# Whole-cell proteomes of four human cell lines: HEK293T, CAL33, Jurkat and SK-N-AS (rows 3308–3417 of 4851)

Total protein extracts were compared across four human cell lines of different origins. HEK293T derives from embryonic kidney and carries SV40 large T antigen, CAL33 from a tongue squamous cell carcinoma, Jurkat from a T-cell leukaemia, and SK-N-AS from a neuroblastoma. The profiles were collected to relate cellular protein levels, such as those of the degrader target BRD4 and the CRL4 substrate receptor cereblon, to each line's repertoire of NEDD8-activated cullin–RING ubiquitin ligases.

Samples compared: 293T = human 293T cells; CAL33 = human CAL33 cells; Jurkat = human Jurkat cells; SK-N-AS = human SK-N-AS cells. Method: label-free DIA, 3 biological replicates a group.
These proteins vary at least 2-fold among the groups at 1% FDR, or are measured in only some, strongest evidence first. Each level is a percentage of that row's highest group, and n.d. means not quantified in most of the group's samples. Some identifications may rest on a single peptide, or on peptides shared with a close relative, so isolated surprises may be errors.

• NBEAL1, Neurobeachin-like protein 1 [Q6ZS30]  293T = 17, CAL33 = 100, Jurkat = 13, SK-N-AS = 52
• ZBTB44, Zinc finger and BTB domain-containing protein 44 [Q8NCP5]  293T = 13, CAL33 = 22, Jurkat = 100, SK-N-AS = n.d.
• ZBTB24, Zinc finger and BTB domain-containing protein 24 [O43167]  293T = 96, CAL33 = 55, Jurkat = 100, SK-N-AS = 24
• HEXA, Beta-hexosaminidase subunit alpha [P06865]  293T = 85, CAL33 = 47, Jurkat = 94, SK-N-AS = 100
• MTMR14, Phosphatidylinositol-3,5-bisphosphate 3-phosphatase MTMR14 [Q8NCE2]  293T = 85, CAL33 = 39, Jurkat = 100, SK-N-AS = 71
• PDCD2, Programmed cell death protein 2 [Q16342]  293T = 100, CAL33 = 82, Jurkat = 79, SK-N-AS = 40
• NBN, Nibrin [O60934]  293T = 93, CAL33 = 100, Jurkat = 72, SK-N-AS = 44
• THAP4, Peroxynitrite isomerase THAP4 [Q8WY91]  293T = 42, CAL33 = 100, Jurkat = 41, SK-N-AS = 42
• ACTB, Actin, cytoplasmic 1 [P60709]  293T = 26, CAL33 = 100, Jurkat = 70, SK-N-AS = 76
• ATF2, Cyclic AMP-dependent transcription factor ATF-2 [P15336]  293T = 37, CAL33 = 35, Jurkat = 100, SK-N-AS = 44
• MORF4L2, Mortality factor 4-like protein 2 [Q15014]  293T = 100, CAL33 = 60, Jurkat = 60, SK-N-AS = 43
• ABCC3, ATP-binding cassette sub-family C member 3 [O15438]  293T = n.d., CAL33 = 40, Jurkat = n.d., SK-N-AS = 100
• SLC18B1, MFS-type transporter SLC18B1 [Q6NT16]  293T = 100, CAL33 = 22, Jurkat = 41, SK-N-AS = n.d.
• RELCH, RAB11-binding protein RELCH [Q9P260]  293T = 90, CAL33 = 67, Jurkat = 44, SK-N-AS = 100
• PSMD2, 26S proteasome non-ATPase regulatory subunit 2 [Q13200]  293T = 49, CAL33 = 100, Jurkat = 69, SK-N-AS = 76
• PCGF2, Polycomb group RING finger protein 2 [P35227]  293T = 26, CAL33 = 36, Jurkat = 22, SK-N-AS = 100
• GNPDA2, Glucosamine-6-phosphate deaminase 2 [Q8TDQ7]  293T = 16, CAL33 = 100, Jurkat = 39, SK-N-AS = 58
• GSTO1, Glutathione S-transferase omega-1 [P78417]  293T = 49, CAL33 = 68, Jurkat = 100, SK-N-AS = 76
• UNC119, Protein unc-119 homolog A [Q13432]  293T = 100, CAL33 = 76, Jurkat = 63, SK-N-AS = 35
• HIRA, Protein HIRA [P54198]  293T = 65, CAL33 = 42, Jurkat = 100, SK-N-AS = 51
• SLC16A1, Monocarboxylate transporter 1 [P53985]  293T = 100, CAL33 = 72, Jurkat = 44, SK-N-AS = 44
• RECQL5, ATP-dependent DNA helicase Q5 [O94762]  293T = 62, CAL33 = 43, Jurkat = 48, SK-N-AS = 100
• SEC11A, Signal peptidase complex catalytic subunit SEC11A [P67812]  293T = 60, CAL33 = 100, Jurkat = 46, SK-N-AS = 82
• RAC3, Ras-related C3 botulinum toxin substrate 3 [P60763]  293T = 100, CAL33 = n.d., Jurkat = 15, SK-N-AS = 18
• NDUFS3, NADH dehydrogenase [ubiquinone] iron-sulfur protein 3, mitochondrial [O75489]  293T = 78, CAL33 = 81, Jurkat = 47, SK-N-AS = 100
• NDUFS2, NADH dehydrogenase [ubiquinone] iron-sulfur protein 2, mitochondrial [O75306]  293T = 86, CAL33 = 78, Jurkat = 46, SK-N-AS = 100
• POLR3F, DNA-directed RNA polymerase III subunit RPC6 [Q9H1D9]  293T = 100, CAL33 = 42, Jurkat = 59, SK-N-AS = 92
• PELP1, Proline-, glutamic acid- and leucine-rich protein 1 [Q8IZL8]  293T = 100, CAL33 = 91, Jurkat = 46, SK-N-AS = 65
• MRPL55, Large ribosomal subunit protein mL55 [Q7Z7F7]  293T = 100, CAL33 = 97, Jurkat = 43, SK-N-AS = 62
• POC5, Centrosomal protein POC5 [Q8NA72]  293T = 52, CAL33 = 26, Jurkat = 100, SK-N-AS = 43
• RAB13, Ras-related protein Rab-13 [P51153]  293T = 53, CAL33 = 43, Jurkat = 24, SK-N-AS = 100
• CFL1, Cofilin-1 [P23528]  293T = 39, CAL33 = 64, Jurkat = 64, SK-N-AS = 100
• MRPL13, Large ribosomal subunit protein uL13m [Q9BYD1]  293T = 86, CAL33 = 100, Jurkat = 43, SK-N-AS = 77
• KLC1, Kinesin light chain 1 [Q07866]  293T = 55, CAL33 = 66, Jurkat = 45, SK-N-AS = 100
• MANEAL, Glycoprotein endo-alpha-1,2-mannosidase-like protein [Q5VSG8]  293T = 76, CAL33 = 100, Jurkat = 25, SK-N-AS = n.d.
• POLG2, DNA polymerase subunit gamma-2 [Q9UHN1]  293T = 74, CAL33 = 35, Jurkat = 76, SK-N-AS = 100
• NFAT5, Nuclear factor of activated T-cells 5 [O94916]  293T = 53, CAL33 = 68, Jurkat = 28, SK-N-AS = 100
• GALNT6, Polypeptide N-acetylgalactosaminyltransferase 6 [Q8NCL4]  293T = 49, CAL33 = 21, Jurkat = 42, SK-N-AS = 100
• PAFAH1B1, Platelet-activating factor acetylhydrolase IB subunit beta [P43034]  293T = 62, CAL33 = 100, Jurkat = 91, SK-N-AS = 47
• AMMECR1, Nuclear protein AMMECR1 [Q9Y4X0]  293T = 93, CAL33 = 100, Jurkat = 25, SK-N-AS = 50
• UBLCP1, Ubiquitin-like domain-containing CTD phosphatase 1 [Q8WVY7]  293T = 63, CAL33 = 47, Jurkat = 64, SK-N-AS = 100
• NFRKB, Nuclear factor related to kappa-B-binding protein [Q6P4R8]  293T = 87, CAL33 = 76, Jurkat = 100, SK-N-AS = 43
• CCNB2, G2/mitotic-specific cyclin-B2 [O95067]  293T = 78, CAL33 = 60, Jurkat = 100, SK-N-AS = 39
• TMEM245, Transmembrane protein 245 [Q9H330]  293T = 34, CAL33 = 100, Jurkat = 88, SK-N-AS = 64
• SYNJ2, Synaptojanin-2 [O15056]  293T = 34, CAL33 = 54, Jurkat = 60, SK-N-AS = 100
• RPRD1B, Regulation of nuclear pre-mRNA domain-containing protein 1B [Q9NQG5]  293T = 52, CAL33 = 100, Jurkat = 72, SK-N-AS = 47
• AMD1, S-adenosylmethionine decarboxylase proenzyme [P17707]  293T = 100, CAL33 = 65, Jurkat = 96, SK-N-AS = 30
• TECPR2, Tectonin beta-propeller repeat-containing protein 2 [O15040]  293T = 50, CAL33 = 69, Jurkat = 40, SK-N-AS = 100
• SMG8, Nonsense-mediated mRNA decay factor SMG8 [Q8ND04]  293T = 89, CAL33 = 71, Jurkat = 45, SK-N-AS = 100
• MRPL24, Large ribosomal subunit protein uL24m [Q96A35]  293T = 72, CAL33 = 100, Jurkat = 38, SK-N-AS = 74
• PTPN12, Tyrosine-protein phosphatase non-receptor type 12 [Q05209]  293T = 39, CAL33 = 93, Jurkat = 31, SK-N-AS = 100
• ZRANB2, Zinc finger Ran-binding domain-containing protein 2 [O95218]  293T = 91, CAL33 = 48, Jurkat = 100, SK-N-AS = 60
• SNX11, Sorting nexin-11 [Q9Y5W9]  293T = 97, CAL33 = 77, Jurkat = 36, SK-N-AS = 100
• PIK3C3, Phosphatidylinositol 3-kinase catalytic subunit type 3 [Q8NEB9]  293T = 58, CAL33 = 42, Jurkat = 67, SK-N-AS = 100
• RWDD2A, RWD domain-containing protein 2A [Q9UIY3]  293T = 100, CAL33 = 23, Jurkat = 39, SK-N-AS = 53
• NAA25, N-alpha-acetyltransferase 25, NatB auxiliary subunit [Q14CX7]  293T = 83, CAL33 = 64, Jurkat = 48, SK-N-AS = 100
• OPLAH, 5-oxoprolinase [O14841]  293T = n.d., CAL33 = 100, Jurkat = 22, SK-N-AS = 38
• BAG4, BAG family molecular chaperone regulator 4 [O95429]  293T = 100, CAL33 = 48, Jurkat = 62, SK-N-AS = 96
• LAS1L, Ribosomal biogenesis protein LAS1L [Q9Y4W2]  293T = 100, CAL33 = 54, Jurkat = 62, SK-N-AS = 48
• GNAI1, Guanine nucleotide-binding protein G(i) subunit alpha-1 [P63096]  293T = 42, CAL33 = 46, Jurkat = 100, SK-N-AS = 66
• BCL9, B-cell CLL/lymphoma 9 protein [O00512]  293T = 100, CAL33 = 21, Jurkat = 56, SK-N-AS = 96
• METTL3, N(6)-adenosine-methyltransferase catalytic subunit METTL3 [Q86U44]  293T = 54, CAL33 = 48, Jurkat = 51, SK-N-AS = 100
• NAV2, Neuron navigator 2 [Q8IVL1]  293T = 59, CAL33 = 100, Jurkat = 31, SK-N-AS = 21
• SCG2, Secretogranin-2 [P13521]  293T = 46, CAL33 = 27, Jurkat = 35, SK-N-AS = 100
• MID1IP1, Mid1-interacting protein 1 [Q9NPA3]  293T = 74, CAL33 = 74, Jurkat = 100, SK-N-AS = 34
• GLS, Glutaminase kidney isoform, mitochondrial [O94925]  293T = 48, CAL33 = 100, Jurkat = 63, SK-N-AS = 78
• PSME4, Proteasome activator complex subunit 4 [Q14997]  293T = 69, CAL33 = 100, Jurkat = 48, SK-N-AS = 97
• GNA15, Guanine nucleotide-binding protein subunit alpha-15 [P30679]  293T = n.d., CAL33 = 43, Jurkat = 100, SK-N-AS = 15
• TIMM17B, Mitochondrial import inner membrane translocase subunit Tim17-B [O60830]  293T = 100, CAL33 = 35, Jurkat = 81, SK-N-AS = 54
• IBA57, Iron-sulfur cluster assembly factor IBA57, mitochondrial [Q5T440]  293T = 100, CAL33 = 61, Jurkat = 47, SK-N-AS = 43
• NSD1, Histone-lysine N-methyltransferase, H3 lysine-36 specific [Q96L73]  293T = 100, CAL33 = 65, Jurkat = 42, SK-N-AS = 32
• GAMT, Guanidinoacetate N-methyltransferase [Q14353]  293T = 100, CAL33 = 30, Jurkat = 78, SK-N-AS = 54
• RGS12, Regulator of G-protein signaling 12 [O14924]  293T = n.d., CAL33 = 100, Jurkat = 21, SK-N-AS = n.d.
• PLCG1, 1-phosphatidylinositol 4,5-bisphosphate phosphodiesterase gamma-1 [P19174]  293T = 62, CAL33 = 47, Jurkat = 100, SK-N-AS = 81
• TIA1, Cytotoxic granule associated RNA binding protein TIA1 [P31483]  293T = 64, CAL33 = 39, Jurkat = 100, SK-N-AS = 72
• ST7, Suppressor of tumorigenicity 7 protein [Q9NRC1]  293T = 38, CAL33 = 100, Jurkat = 31, SK-N-AS = 55
• PMVK, Phosphomevalonate kinase [Q15126]  293T = 66, CAL33 = 40, Jurkat = 86, SK-N-AS = 100
• BCL10, B-cell lymphoma/leukemia 10 [O95999]  293T = 50, CAL33 = 100, Jurkat = 42, SK-N-AS = 44
• BCL11A, BCL11 transcription factor A [Q9H165]  293T = 47, CAL33 = 40, Jurkat = 100, SK-N-AS = 22
• FAH, Fumarylacetoacetase [P16930]  293T = 42, CAL33 = 42, Jurkat = 80, SK-N-AS = 100
• STXBP5, Syntaxin-binding protein 5 [Q5T5C0]  293T = 53, CAL33 = 59, Jurkat = 33, SK-N-AS = 100
• RSU1, Ras suppressor protein 1 [Q15404]  293T = 94, CAL33 = 48, Jurkat = 77, SK-N-AS = 100
• MCM10, Protein MCM10 homolog [Q7L590]  293T = 100, CAL33 = 41, Jurkat = 50, SK-N-AS = 51
• UGT8, 2-hydroxyacylsphingosine 1-beta-galactosyltransferase [Q16880]  293T = 83, CAL33 = 100, Jurkat = 40, SK-N-AS = 24
• UQCC3, Ubiquinol-cytochrome-c reductase complex assembly factor 3 [Q6UW78]  293T = 97, CAL33 = 100, Jurkat = 25, SK-N-AS = 69
• QRICH1, Transcriptional regulator QRICH1 [Q2TAL8]  293T = 100, CAL33 = 44, Jurkat = 76, SK-N-AS = 49
• ANKRD46, Ankyrin repeat domain-containing protein 46 [Q86W74]  293T = 100, CAL33 = 80, Jurkat = 62, SK-N-AS = 35
• MFSD1, Lysosomal dipeptide transporter MFSD1 [Q9H3U5]  293T = 63, CAL33 = 67, Jurkat = 37, SK-N-AS = 100
• PXMP2, Peroxisomal membrane protein 2 [Q9NR77]  293T = 44, CAL33 = 76, Jurkat = 52, SK-N-AS = 100
• ZNF579, Zinc finger protein 579 [Q8NAF0]  293T = 100, CAL33 = 35, Jurkat = 65, SK-N-AS = 88
• NHSL1, NHS-like protein 1 [Q5SYE7]  293T = 15, CAL33 = 100, Jurkat = 18, SK-N-AS = 42
• CENPC, Centromere protein C [Q03188]  293T = 64, CAL33 = 56, Jurkat = 100, SK-N-AS = 40
• NCAPG2, Condensin-2 complex subunit G2 [Q86XI2]  293T = 85, CAL33 = 60, Jurkat = 100, SK-N-AS = 46
• VPS11, Vacuolar protein sorting-associated protein 11 homolog [A0A087WXL6]  293T = 48, CAL33 = 59, Jurkat = 100, SK-N-AS = 89
• SUV39H1, Histone-lysine N-methyltransferase SUV39H1 [O43463]  293T = 100, CAL33 = 24, Jurkat = 57, SK-N-AS = 48
• VPS41, Vacuolar protein sorting-associated protein 41 homolog [P49754]  293T = 41, CAL33 = 45, Jurkat = 46, SK-N-AS = 100
• SLC4A11, Solute carrier family 4 member 11 [Q8NBS3]  293T = 19, CAL33 = 100, Jurkat = n.d., SK-N-AS = n.d.
• MAPKAPK2, MAP kinase-activated protein kinase 2 [P49137]  293T = 62, CAL33 = 40, Jurkat = 100, SK-N-AS = 70
• ARPC2, Actin-related protein 2/3 complex subunit 2 [O15144]  293T = 47, CAL33 = 81, Jurkat = 100, SK-N-AS = 76
• PPP3CC, Serine/threonine-protein phosphatase 2B catalytic subunit gamma isoform [P48454]  293T = 28, CAL33 = 32, Jurkat = 100, SK-N-AS = 35
• HMGXB4, HMG domain-containing protein 4 [Q9UGU5]  293T = 94, CAL33 = 54, Jurkat = 100, SK-N-AS = 39
• ERICH1, Glutamate-rich protein 1 [Q86X53]  293T = 63, CAL33 = 35, Jurkat = 100, SK-N-AS = 32
• ZFAND2B, AN1-type zinc finger protein 2B [Q8WV99]  293T = 33, CAL33 = 76, Jurkat = 100, SK-N-AS = 32
• GALT, Galactose-1-phosphate uridylyltransferase [P07902]  293T = 59, CAL33 = 39, Jurkat = 71, SK-N-AS = 100
• PAFAH2, Platelet-activating factor acetylhydrolase 2, cytoplasmic [Q99487]  293T = 34, CAL33 = 42, Jurkat = 100, SK-N-AS = 75
• GNAS, Guanine nucleotide-binding protein G(s) subunit alpha isoforms short [P63092]  293T = 45, CAL33 = 52, Jurkat = 89, SK-N-AS = 100
• PNKP, Bifunctional polynucleotide phosphatase/kinase [Q96T60]  293T = 40, CAL33 = 53, Jurkat = 100, SK-N-AS = 97
• RBPJ, Recombining binding protein suppressor of hairless [Q06330]  293T = 75, CAL33 = 39, Jurkat = 100, SK-N-AS = 84
• SERINC1, Serine incorporator 1 [Q9NRX5]  293T = 100, CAL33 = 86, Jurkat = 40, SK-N-AS = 54
• SIPA1L3, Signal-induced proliferation-associated 1-like protein 3 [O60292]  293T = 32, CAL33 = 100, Jurkat = 25, SK-N-AS = 26